== Protein levels in dog mucus along the gastrointestinal tract ==

Mucus was scraped from seven sites along the gut of research-colony and privately owned dogs: gastric fundus, duodenum, jejunum, ileum, cecum, proximal colon and distal colon. Each segment's lining has its own specialised cells, for example acid- and mucin-secreting cells in the stomach, nutrient-absorbing enterocytes in the small intestine and water-absorbing colonocytes in the large bowel. The scrapings include shed epithelial cells, so they reflect the lining as well as the secreted gel.

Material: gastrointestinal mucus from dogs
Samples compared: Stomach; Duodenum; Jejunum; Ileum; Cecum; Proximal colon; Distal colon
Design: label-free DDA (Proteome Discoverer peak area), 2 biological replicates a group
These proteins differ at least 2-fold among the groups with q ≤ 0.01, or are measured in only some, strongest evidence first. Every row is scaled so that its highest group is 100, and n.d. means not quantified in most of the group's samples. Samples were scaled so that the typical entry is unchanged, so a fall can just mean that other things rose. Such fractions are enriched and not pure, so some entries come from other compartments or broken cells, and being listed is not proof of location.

gene	name	Stomach	Duodenum	Jejunum	Ileum	Cecum	Proximal colon	Distal colon
CA1	Carbonic anhydrase	1	<1	n.d.	<1	100	72	91
CA2	Carbonic anhydrase	100	<1	<1	<1	1	<1	1
GKN1	Gastrokine 1	100	2	<1	n.d.	n.d.	n.d.	n.d.
MUC5AC	Uncharacterized protein	100	<1	<1	n.d.	<1	n.d.	<1
GKN2	Gastrokine 2	100	<1	<1	<1	n.d.	n.d.	n.d.
NQO1	NAD(P)H quinone dehydrogenase 1	100	<1	<1	<1	<1	<1	<1
ADA	Adenosine deaminase	<1	100	58	14	2	1	<1
PDZK1	Uncharacterized protein	n.d.	68	100	57	<1	n.d.	n.d.
H9GWA3	Uncharacterized protein	<1	11	14	46	39	100	77
TST	Sulfurtransferase	29	<1	n.d.	12	100	83	54
ALDOB	Fructose-bisphosphate aldolase	4	100	66	60	2	<1	<1
BPIFA2	BPI fold containing family A member 2	100	n.d.	n.d.	n.d.	n.d.	<1	n.d.
HK2	Hexokinase 2	8	<1	2	53	57	98	100
PON2	Serum paraoxonase/arylesterase 2	16	1	1	4	100	73	80
LCT	Lactase	1	80	100	1	5	<1	<1
SULT1C3	Sulfotransferase	<1	n.d.	n.d.	n.d.	41	89	100
FABP3	Fatty acid binding protein 3	100	<1	<1	<1	5	3	3
GPD1L	Glycerol-3-phosphate dehydrogenase	38	100	97	42	2	11	5
GDPD3	Glycerophosphodiester phosphodiesterase domain containing 3	n.d.	1	2	31	100	74	62
ATP1B3	Sodium/potassium-transporting ATPase subunit beta	<1	34	44	83	100	72	88
ANXA8L1	Annexin	1	2	5	21	99	83	100
PCK1	Phosphoenolpyruvate carboxykinase 1	n.d.	100	61	29	n.d.	1	<1
GDA	Guanine deaminase	32	99	100	37	1	2	2
A0A5F4C1C4	Uncharacterized protein	<1	5	5	24	40	100	50
GPX2	Glutathione peroxidase	100	1	<1	5	8	5	1
GPA33	Glycoprotein A33	1	25	18	38	100	83	64
MME	Uncharacterized protein	4	100	67	7	11	1	4
AOC1	Amine oxidase	2	10	15	42	100	61	82
LOC100856515	PKS_ER domain-containing protein	n.d.	24	1	36	87	87	100
CA9	Carbonic anhydrase	100	<1	n.d.	n.d.	n.d.	n.d.	n.d.
ACSL5	Acyl-CoA synthetase long chain family member 5	5	81	100	37	2	5	1
MTTP	Microsomal triglyceride transfer protein	13	89	100	43	6	2	n.d.
A0A5F4D3E6	Ig-like domain-containing protein	27	4	<1	2	100	47	32
PEPD	Peptidase D	2	74	100	71	8	11	9
TFF2	Trefoil factor 2	100	n.d.	n.d.	n.d.	<1	n.d.	n.d.
GK	Uncharacterized protein	n.d.	33	100	74	2	3	8
CRYZ	PKS_ER domain-containing protein	2	64	39	100	77	95	87
NT5C3A	5'-nucleotidase	5	2	3	26	77	100	88
BSG	Basigin	4	11	9	17	100	76	67
LOC474938	Uncharacterized protein	94	100	56	17	4	4	2
ACADM	Acyl-CoA dehydrogenase medium chain	3	27	26	34	100	54	53
SULT1D1	Sulfotransferase	1	100	54	67	57	99	89
APOA1	Apolipoprotein A-I	100	79	62	38	2	63	66
SLC3A2	Aamy domain-containing protein	7	100	75	31	6	4	3
BCAT2	Branched-chain-amino-acid aminotransferase	100	4	2	3	31	21	18
ETHE1	ETHE1 persulfide dioxygenase	31	6	7	30	90	100	91
LOC106560188	Gp_dh_N domain-containing protein	100	76	79	84	83	86	3
HNRNPDL	Heterogeneous nuclear ribonucleoprotein D like	10	63	100	86	2	36	44
ABAT	4-aminobutyrate aminotransferase	3	59	57	100	48	39	24
XPNPEP1	X-prolyl aminopeptidase 1	13	100	87	26	12	7	6
FAM162A	Family with sequence similarity 162 member A	10	10	4	16	78	87	100
HK1	Hexokinase 1	100	6	4	26	40	85	72
XDH	Xanthine dehydrogenase	5	98	100	39	21	20	18
UGT1A6	UDPGT domain-containing protein	6	74	81	100	45	72	72
HMGCS2	3-hydroxy-3-methylglutaryl coenzyme A synthase	27	6	9	4	100	57	93
SLC9A3R1	Na(+)/H(+) exchange regulatory cofactor NHE-RF	5	85	65	100	41	61	54
SFXN1	Sidoreflexin	5	76	73	100	59	41	41
LOC480491	GTP:AMP phosphotransferase AK3, mitochondrial	21	100	94	45	7	18	15

Known regional markers fall where expected. Gastrokines 1 and 2, the gastric mucin MUC5AC and carbonic anhydrase 9 peak in the stomach, and lactase peaks in the jejunum with a high duodenal level. Carbonic anhydrase 1 and HMGCS2, the ketogenic enzyme of colonocytes, peak in the cecum, while SULT1C3 is highest in the distal colon.